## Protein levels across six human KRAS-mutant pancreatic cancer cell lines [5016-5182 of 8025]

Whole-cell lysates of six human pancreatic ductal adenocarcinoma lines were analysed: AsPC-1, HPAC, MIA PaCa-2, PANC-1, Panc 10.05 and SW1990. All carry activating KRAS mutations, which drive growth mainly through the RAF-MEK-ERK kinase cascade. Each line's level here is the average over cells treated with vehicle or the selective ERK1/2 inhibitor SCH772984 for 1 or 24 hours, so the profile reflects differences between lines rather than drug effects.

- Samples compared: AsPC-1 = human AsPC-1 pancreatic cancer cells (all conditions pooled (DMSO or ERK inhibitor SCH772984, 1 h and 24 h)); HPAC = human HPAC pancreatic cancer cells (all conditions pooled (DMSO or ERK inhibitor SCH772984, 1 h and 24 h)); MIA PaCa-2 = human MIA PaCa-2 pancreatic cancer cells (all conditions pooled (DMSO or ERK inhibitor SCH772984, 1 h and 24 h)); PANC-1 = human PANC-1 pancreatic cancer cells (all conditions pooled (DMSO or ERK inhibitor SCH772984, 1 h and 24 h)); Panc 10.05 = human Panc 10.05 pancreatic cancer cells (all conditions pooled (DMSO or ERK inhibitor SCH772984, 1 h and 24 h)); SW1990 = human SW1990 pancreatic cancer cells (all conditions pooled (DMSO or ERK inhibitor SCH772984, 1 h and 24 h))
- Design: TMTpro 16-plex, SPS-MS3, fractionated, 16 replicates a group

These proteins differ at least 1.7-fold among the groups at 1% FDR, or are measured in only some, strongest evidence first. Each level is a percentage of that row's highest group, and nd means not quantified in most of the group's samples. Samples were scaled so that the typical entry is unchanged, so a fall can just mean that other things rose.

| gene | accession | name | AsPC-1 | HPAC | MIA PaCa-2 | PANC-1 | Panc 10.05 | SW1990 |
| --- | --- | --- | --- | --- | --- | --- | --- | --- |
| S100A10 | P60903 | Protein S100-A10 | 82 | 72 | 23 | 83 | 73 | 100 |
| GPR108 | Q9NPR9 | Protein GPR108 | 23 | 72 | 28 | 44 | 100 | 29 |
| ABHD14B | Q96IU4 | Putative protein-lysine deacylase ABHD14B | 100 | 29 | 41 | 32 | 23 | 35 |
| SNX33 | Q8WV41 | Sorting nexin-33 | 23 | 100 | nd | 61 | 100 | 31 |
| ARL13B | Q3SXY8 | ADP-ribosylation factor-like protein 13B | 33 | 70 | nd | 100 | nd | 23 |
| HMGB2 | P26583 | High mobility group protein B2 | 32 | 69 | 48 | 48 | 100 | 23 |
| PWP1 | Q13610 | Periodic tryptophan protein 1 homolog | 68 | 27 | 100 | 70 | 23 | 28 |
| CLIP4 | Q8N3C7 | CAP-Gly domain-containing linker protein 4 | 23 | 32 | nd | 42 | 76 | 100 |
| SMARCA2 | P51531 | SWI/SNF-related matrix-associated actin-dependent regulator of chromatin subfamily A member 2 | 57 | 23 | nd | 35 | 100 | 51 |
| MPG | P29372 | DNA-3-methyladenine glycosylase | 100 | 24 | 61 | 72 | 23 | 35 |
| TPRN | Q4KMQ1 | Taperin | 29 | 62 | 23 | 40 | 100 | 46 |
| RPL31 | P62899 | Large ribosomal subunit protein eL31 | 72 | 100 | 55 | 72 | 83 | 23 |
| ERC1 | Q8IUD2 | ELKS/Rab6-interacting/CAST family member 1 | 35 | 24 | 100 | 60 | 38 | 68 |
| RASSF7 | Q02833 | Ras association domain-containing protein 7 | 100 | 24 | nd | 47 | 32 | 37 |
| KLC2 | Q9H0B6 | Kinesin light chain 2 | 50 | 57 | 48 | 100 | 24 | 47 |
| NUCB2 | P80303 | Nucleobindin-2 | 60 | 24 | 100 | 56 | 63 | 99 |
| PCBP2 | Q15366 | Poly(rC)-binding protein 2 | 24 | 35 | 56 | 53 | 36 | 100 |
| CDK5RAP2 | Q96SN8 | CDK5 regulatory subunit-associated protein 2 | 46 | 72 | 51 | 100 | 31 | 24 |
| PUS1 | Q9Y606 | Pseudouridylate synthase 1 homolog | 24 | 36 | 70 | 100 | 92 | 76 |
| SUCLG2 | Q96I99 | Succinate--CoA ligase [GDP-forming] subunit beta, mitochondrial | 100 | 49 | 42 | 24 | 91 | 35 |
| RPL27 | P61353 | Large ribosomal subunit protein eL27 | 84 | 83 | 100 | 77 | 57 | 24 |
| FAR1 | Q8WVX9 | Fatty acyl-CoA reductase 1 | 100 | 24 | 34 | 32 | 35 | 30 |
| FRG1 | Q14331 | Protein FRG1 | 100 | 24 | 100 | 25 | 29 | 42 |
| TRIM28 | Q13263 | Transcription intermediary factor 1-beta | 24 | 48 | 83 | 64 | 100 | 74 |
| TBC1D13 | Q9NVG8 | TBC1 domain family member 13 | 36 | 30 | 100 | 52 | 24 | 49 |
| WDR82 | Q6UXN9 | WD repeat-containing protein 82 | 24 | 29 | 100 | 50 | 39 | 64 |
| CARD19 | Q96LW7 | Caspase recruitment domain-containing protein 19 | 54 | 47 | 81 | 24 | 100 | 39 |
| PSME1 | Q06323 | Proteasome activator complex subunit 1 | 32 | 53 | 24 | 24 | 58 | 100 |
| SSU72 | Q9NP77 | RNA polymerase II subunit A C-terminal domain phosphatase SSU72 | 53 | 39 | 73 | 24 | 42 | 100 |
| DAD1 | P61803 | Dolichyl-diphosphooligosaccharide--protein glycosyltransferase subunit DAD1 | 46 | 100 | 68 | 24 | 38 | 26 |
| PARP4 | Q9UKK3 | Protein mono-ADP-ribosyltransferase PARP4 | 100 | 36 | 24 | 52 | 57 | 41 |
| HSPE1 | P61604 | 10 kDa heat shock protein, mitochondrial | 50 | 33 | 24 | 26 | 100 | 33 |
| SMAP1 | Q8IYB5 | Stromal membrane-associated protein 1 | 73 | 38 | 100 | 59 | 56 | 24 |
| VSIG10 | Q8N0Z9 | V-set and immunoglobulin domain-containing protein 10 | 15 | 100 | nd | nd | nd | nd |
| TSC1 | Q92574 | Hamartin | 100 | 24 | 74 | 75 | 50 | 63 |
| CXXC1 | Q9P0U4 | CXXC-type zinc finger protein 1 | 56 | 50 | 79 | 24 | 100 | 56 |
| GTF2H2C/GTF2H2 | Q6P1K8 | General transcription factor IIH subunit 2-like protein | 34 | 26 | 100 | 98 | 58 | 24 |
| XRN1 | Q8IZH2 | 5'-3' exoribonuclease 1 | 24 | 71 | 33 | 58 | 100 | 67 |
| PFDN2 | Q9UHV9 | Prefoldin subunit 2 | 74 | 62 | 38 | 100 | 24 | 57 |
| OSBPL10 | Q9BXB5 | Oxysterol-binding protein-related protein 10 | 77 | 46 | nd | 100 | 28 | 24 |
| ZNF622 | Q969S3 | Cytoplasmic 60S subunit biogenesis factor ZNF622 | 100 | 69 | 25 | 63 | 24 | 80 |
| KIRREL1 | Q96J84 | Kin of IRRE-like protein 1 | 100 | nd | 25 | 61 | nd | 24 |
| CENPN | Q96H22 | Centromere protein N | 62 | 25 | 100 | 54 | 24 | 40 |
| RAB2A | P61019 | Ras-related protein Rab-2A | 46 | 42 | 41 | 24 | 66 | 100 |
| KAT2A | Q92830 | Histone acetyltransferase KAT2A | 81 | 100 | 39 | 24 | 74 | nd |
| RAP1B/RAP1BL | P61224 | Ras-related protein Rap-1b | 51 | 88 | 24 | 78 | 72 | 100 |
| DMD | P11532 | Dystrophin | nd | nd | 100 | nd | 22 | 35 |
| DNAJB12 | Q9NXW2 | DnaJ homolog subfamily B member 12 | 100 | 55 | 24 | 78 | 66 | 60 |
| STRBP | Q96SI9 | Spermatid perinuclear RNA-binding protein | 24 | 43 | 100 | 29 | 94 | nd |
| PIK3CA | P42336 | Phosphatidylinositol 4,5-bisphosphate 3-kinase catalytic subunit alpha isoform | 39 | 100 | 80 | 76 | 33 | 24 |
| CTSC | P53634 | Dipeptidyl peptidase 1 | 52 | 41 | 66 | 25 | 23 | 100 |
| RRAGA/RRAGB | Q7L523 | Ras-related GTP-binding protein A | 24 | 100 | 74 | 85 | 38 | 48 |
| GTF2H1 | P32780 | General transcription factor IIH subunit 1 | 100 | 24 | 35 | 42 | 32 | 60 |
| RPL7L1 | Q6DKI1 | Ribosomal protein uL30-like | 37 | 24 | 100 | 64 | 67 | 71 |
| ARGLU1 | Q9NWB6 | Arginine and glutamate-rich protein 1 | 32 | 100 | 64 | 24 | 39 | 76 |
| DYNLL2 | Q96FJ2 | Dynein light chain 2, cytoplasmic | 51 | 71 | 42 | 24 | 93 | 100 |
| PRKAA1 | Q13131 | 5'-AMP-activated protein kinase catalytic subunit alpha-1 | 100 | 88 | 24 | 55 | 55 | 43 |
| COPS8 | Q99627 | COP9 signalosome complex subunit 8 | 29 | 100 | 49 | 41 | 52 | 24 |
| CTNNA1 | P35221 | Catenin alpha-1 | 46 | 86 | 27 | 24 | 100 | 91 |
| DYRK1A | Q13627 | Dual specificity tyrosine-phosphorylation-regulated kinase 1A | 86 | nd | 99 | 36 | 24 | 100 |
| LSM4 | Q9Y4Z0 | U6 snRNA-associated Sm-like protein LSm4 | 24 | 46 | 48 | 39 | 69 | 100 |
| CASP2 | P42575 | Caspase-2 | 45 | 98 | 24 | 96 | 100 | 67 |
| KRAS | P01116 | GTPase KRas | 24 | 37 | 54 | 26 | nd | 100 |
| RPL27A | P46776 | Large ribosomal subunit protein uL15 | 100 | 25 | 24 | 25 | 51 | 52 |
| PQBP1 | O60828 | Polyglutamine-binding protein 1 | 37 | 73 | 63 | 24 | 100 | 44 |
| NAB2 | Q15742 | NGFI-A-binding protein 2 | 100 | 47 | 42 | 24 | 24 | 75 |
| RNF115 | Q9Y4L5 | E3 ubiquitin-protein ligase RNF115 | 13 | nd | nd | nd | 100 | 42 |
| TPD52L2 | O43399 | Tumor protein D54 | 90 | 33 | 33 | 24 | 68 | 100 |
| PKN2 | Q16513 | Serine/threonine-protein kinase N2 | 64 | 92 | 50 | 67 | 100 | 24 |
| ELOVL1 | Q9BW60 | Very long chain fatty acid elongase 1 | 96 | 100 | 24 | 47 | 52 | 74 |
| ACO1 | P21399 | Cytoplasmic aconitate hydratase | 100 | 74 | 49 | 53 | 94 | 24 |
| HSPB1 | P04792 | Heat shock protein beta-1 | 82 | 58 | 78 | 24 | 100 | 55 |
| RSBN1L | Q6PCB5 | Lysine-specific demethylase RSBN1L | 27 | 30 | 100 | 31 | 24 | 41 |
| C6orf136 | Q5SQH8 | Uncharacterized protein C6orf136 | 100 | 26 | nd | 24 | 81 | 35 |
| HMGN2 | P05204 | Non-histone chromosomal protein HMG-17 | 24 | 50 | 70 | 87 | 79 | 100 |
| EPB41 | P11171 | Protein 4.1 | 56 | 85 | 100 | 76 | 25 | 24 |
| LRRC8D | Q7L1W4 | Volume-regulated anion channel subunit LRRC8D | nd | 24 | 100 | 32 | 31 | 60 |
| MRPS18A | Q9NVS2 | Large ribosomal subunit protein mL66 | 86 | 39 | 100 | 45 | 24 | 29 |
| SLC9A6 | Q92581 | Sodium/hydrogen exchanger 6 | 31 | 39 | 24 | 36 | 31 | 100 |
| SUPV3L1 | Q8IYB8 | ATP-dependent RNA helicase SUPV3L1, mitochondrial | 80 | 57 | 74 | 100 | 96 | 24 |
| PSIP1 | O75475 | PC4 and SFRS1-interacting protein | 24 | 49 | 96 | 25 | 100 | 31 |
| PACS1 | Q6VY07 | Phosphofurin acidic cluster sorting protein 1 | 39 | 70 | 28 | 27 | 100 | 24 |
| RARS2 | Q5T160 | Probable arginine--tRNA ligase, mitochondrial | 54 | 63 | 100 | 95 | 24 | 44 |
| FAM32A | Q9Y421 | Protein FAM32A | 100 | 70 | 97 | 63 | 24 | 75 |
| TIA1 | P31483 | Cytotoxic granule associated RNA binding protein TIA1 | 24 | 30 | 88 | 26 | 80 | 100 |
| ORMDL3 | Q8N138 | ORM1-like protein 3 | 72 | 100 | 24 | 68 | 84 | 83 |
| FAM98B | Q52LJ0 | Protein FAM98B | 24 | 100 | 79 | 69 | 55 | 32 |
| ZWILCH | Q9H900 | Protein zwilch homolog | 100 | 60 | 60 | 81 | 95 | 24 |
| SGK2 | Q9HBY8 | Serine/threonine-protein kinase Sgk2 | 100 | nd | 32 | 23 | 29 | nd |
| CNTNAP1 | P78357 | Contactin-associated protein 1 | nd | nd | 100 | nd | nd | 19 |
| BZW1 | Q7L1Q6 | eIF5-mimic protein 2 | 24 | 42 | 52 | 30 | 49 | 100 |
| SLC39A4 | Q6P5W5 | Zinc transporter ZIP4 | 24 | nd | nd | 100 | 31 | 61 |
| NIP7 | Q9Y221 | 60S ribosome subunit biogenesis protein NIP7 homolog | 54 | 39 | 67 | 24 | 100 | 48 |
| FBXO9 | Q9UK97 | F-box only protein 9 | 32 | nd | 75 | 24 | 47 | 100 |
| SYNGR2 | O43760 | Synaptogyrin-2 | 54 | 62 | 40 | 89 | 100 | 24 |
| PDIA4 | P13667 | Protein disulfide-isomerase A4 | 42 | 59 | 24 | 30 | 46 | 100 |
| SLC1A4 | P43007 | Neutral amino acid transporter A | nd | nd | 22 | 54 | nd | 100 |
| ASB6 | Q9NWX5 | Ankyrin repeat and SOCS box protein 6 | nd | 100 | 69 | 28 | 69 | 24 |
| CD2AP | Q9Y5K6 | CD2-associated protein | 72 | 31 | 24 | 30 | 100 | 54 |
| SIRT1 | Q96EB6 | NAD-dependent protein deacetylase sirtuin-1 | 24 | 58 | 57 | 100 | 45 | 26 |
| PMVK | Q15126 | Phosphomevalonate kinase | 58 | 100 | 63 | 98 | 24 | 44 |
| CCDC47 | Q96A33 | PAT complex subunit CCDC47 | 100 | 36 | 34 | 24 | 33 | 82 |
| RUFY3 | Q7L099 | Protein RUFY3 | 100 | 24 | nd | 76 | nd | nd |
| KIN | O60870 | DNA/RNA-binding protein KIN17 | 76 | 54 | 100 | 67 | 24 | 51 |
| SERF2 | P84101 | Small EDRK-rich factor 2 | 32 | 87 | 24 | 100 | 73 | 83 |
| CTU2 | Q2VPK5 | Cytoplasmic tRNA 2-thiolation protein 2 | 36 | 43 | 72 | 50 | 100 | 24 |
| MAX | P61244 | Protein max | 37 | 100 | 63 | 24 | 61 | 65 |
| PSAP | P07602 | Prosaposin | 35 | 100 | 32 | 87 | 29 | 24 |
| SYAP1 | Q96A49 | Synapse-associated protein 1 | 24 | 31 | 68 | 44 | 51 | 100 |
| ATF7IP | Q6VMQ6 | Activating transcription factor 7-interacting protein 1 | 45 | 35 | 100 | 24 | 74 | 52 |
| RBM7 | Q9Y580 | RNA-binding protein 7 | 100 | 77 | 24 | 44 | 97 | 25 |
| PFKM | P08237 | ATP-dependent 6-phosphofructokinase, muscle type | 100 | 24 | 54 | 28 | 83 | 37 |
| GRPEL1 | Q9HAV7 | GrpE protein homolog 1, mitochondrial | 100 | 24 | 98 | 50 | 92 | 87 |
| ARFIP2 | P53365 | Arfaptin-2 | 55 | 43 | 24 | 61 | 100 | 43 |
| MGST3 | O14880 | Glutathione S-transferase 3, mitochondrial | 89 | 92 | 30 | 24 | 100 | 85 |
| BTD | P43251 | Biotinidase | 100 | 59 | 71 | 33 | 24 | 79 |
| DYNLL1 | P63167 | Dynein light chain 1, cytoplasmic | 38 | 24 | 85 | 52 | 41 | 100 |
| TSSC4 | Q9Y5U2 | U5 small nuclear ribonucleoprotein TSSC4 | 48 | 24 | 80 | 52 | 50 | 100 |
| RSU1 | Q15404 | Ras suppressor protein 1 | 83 | 51 | 70 | 93 | 24 | 100 |
| SLC16A1 | P53985 | Monocarboxylate transporter 1 | 64 | 67 | 100 | 40 | 24 | 49 |
| COX5A | P20674 | Cytochrome c oxidase subunit 5A, mitochondrial | 55 | 36 | 24 | 26 | 100 | 88 |
| COIL | P38432 | Coilin | 24 | 59 | 56 | 100 | 35 | 42 |
| TIMM10 | P62072 | Mitochondrial import inner membrane translocase subunit Tim10 | 65 | 100 | 24 | 77 | 86 | 61 |
| PRCP | P42785 | Lysosomal Pro-X carboxypeptidase | 36 | 24 | 67 | 90 | 100 | 38 |
| CMSS1 | Q9BQ75 | Protein CMSS1 | 73 | 37 | 100 | 24 | 46 | 86 |
| BTBD10 | Q9BSF8 | BTB/POZ domain-containing protein 10 | 100 | 34 | 80 | 33 | 24 | 36 |
| POR | P16435 | NADPH--cytochrome P450 reductase | 100 | 29 | 27 | 58 | 25 | 24 |
| PPP6R1 | Q9UPN7 | Serine/threonine-protein phosphatase 6 regulatory subunit 1 | 72 | 76 | 100 | 78 | 24 | 61 |
| PPAT | Q06203 | Amidophosphoribosyltransferase | 24 | 30 | 52 | 40 | 100 | 44 |
| PDLIM5 | Q96HC4 | PDZ and LIM domain protein 5 | 84 | 100 | 24 | 30 | 25 | 71 |
| SF3B6 | Q9Y3B4 | Splicing factor 3B subunit 6 | 42 | 24 | 91 | 47 | 33 | 100 |
| CCDC90B | Q9GZT6 | Coiled-coil domain-containing protein 90B, mitochondrial | 48 | 52 | 34 | 62 | 24 | 100 |
| PUM3 | Q15397 | Pumilio homolog 3 | 30 | 82 | 49 | 24 | 91 | 100 |
| ADPRS | Q9NX46 | ADP-ribosylhydrolase ARH3 | 71 | 48 | 50 | 100 | 38 | 24 |
| RAB3IP | Q96QF0 | Rab-3A-interacting protein | nd | 24 | nd | 55 | 100 | nd |
| LAMB3 | Q13751 | Laminin subunit beta-3 | 24 | 81 | nd | nd | 32 | 100 |
| ALDH7A1 | P49419 | Alpha-aminoadipic semialdehyde dehydrogenase | 59 | 100 | 99 | 24 | 89 | 39 |
| LRBA | P50851 | Lipopolysaccharide-responsive and beige-like anchor protein | 48 | 100 | 30 | 24 | 50 | 46 |
| KDM2B | Q8NHM5 | Lysine-specific demethylase 2B | 24 | 72 | 100 | 36 | 27 | 57 |
| SLCO4A1 | Q96BD0 | Solute carrier organic anion transporter family member 4A1 | 95 | 82 | 100 | 90 | 22 | 70 |
| ESF1 | Q9H501 | ESF1 homolog | 24 | 36 | 65 | 100 | 48 | 37 |
| SUB1 | P53999 | Activated RNA polymerase II transcriptional coactivator p15 | 46 | 46 | 24 | 25 | 100 | 30 |
| CHDH | Q8NE62 | Choline dehydrogenase, mitochondrial | nd | 33 | 19 | 100 | nd | nd |
| LDHA | P00338 | L-lactate dehydrogenase A chain | 100 | 33 | 61 | 25 | 66 | 85 |
| SMARCD1 | Q96GM5 | SWI/SNF-related matrix-associated actin-dependent regulator of chromatin subfamily D member 1 | 25 | 45 | 30 | 100 | 25 | 38 |
| BLOC1S1 | P78537 | Biogenesis of lysosome-related organelles complex 1 subunit 1 | 25 | 43 | 42 | 39 | 100 | 33 |
| STK24 | Q9Y6E0 | Serine/threonine-protein kinase 24 | 69 | 100 | 53 | 25 | 89 | 59 |
| COMMD8 | Q9NX08 | COMM domain-containing protein 8 | 80 | 35 | 51 | 70 | 100 | 25 |
| RILPL1 | Q5EBL4 | RILP-like protein 1 | nd | nd | 70 | 25 | nd | 100 |
| RPL8 | P62917 | Large ribosomal subunit protein uL2 | 64 | 71 | 100 | 33 | 70 | 25 |
| KAT8 | Q9H7Z6 | Histone acetyltransferase KAT8 | 53 | 41 | 52 | 25 | 100 | 50 |
| PRC1 | O43663 | Protein regulator of cytokinesis 1 | 25 | 89 | 34 | 100 | 70 | 25 |
| LIN52 | Q52LA3 | Protein lin-52 homolog | 59 | nd | 71 | 25 | 88 | 100 |
| GPX7 | Q96SL4 | Glutathione peroxidase 7 | nd | nd | nd | 100 | nd | 18 |
| GDI2 | P50395 | Rab GDP dissociation inhibitor beta | 83 | 67 | 40 | 25 | 83 | 100 |
| PAM16 | Q9Y3D7 | Mitochondrial import inner membrane translocase subunit TIM16 | 100 | 25 | 64 | 65 | 90 | 56 |
| PAPOLA | P51003 | Poly(A) polymerase alpha | 56 | 82 | 100 | 40 | 84 | 25 |
| EIF2AK2 | P19525 | Interferon-induced, double-stranded RNA-activated protein kinase | 25 | 31 | 28 | 26 | 60 | 100 |
| FNDC3B | Q53EP0 | Fibronectin type III domain-containing protein 3B | 91 | 100 | 25 | 56 | 31 | 51 |
| INTS2 | Q9H0H0 | Integrator complex subunit 2 | 48 | 25 | 90 | 45 | 40 | 100 |
| GRHPR | Q9UBQ7 | Glyoxylate reductase/hydroxypyruvate reductase | 42 | 46 | 25 | 44 | 95 | 100 |
| SSH2 | Q76I76 | Protein phosphatase Slingshot homolog 2 | 25 | nd | 51 | 48 | nd | 100 |
| TAF3 | Q5VWG9 | Transcription initiation factor TFIID subunit 3 | nd | 25 | 55 | nd | nd | 100 |
| CTTNBP2NL | Q9P2B4 | CTTNBP2 N-terminal-like protein | 60 | 100 | 25 | 44 | 64 | 79 |
| RNPC3 | Q96LT9 | RNA-binding region-containing protein 3 | 25 | 49 | 65 | 32 | 100 | 69 |
| TLK1 | Q9UKI8 | Serine/threonine-protein kinase tousled-like 1 | 25 | 53 | 38 | 41 | 100 | 43 |
| APLP2 | Q06481 | Amyloid beta precursor like protein 2 | 100 | 55 | 25 | 42 | 55 | 25 |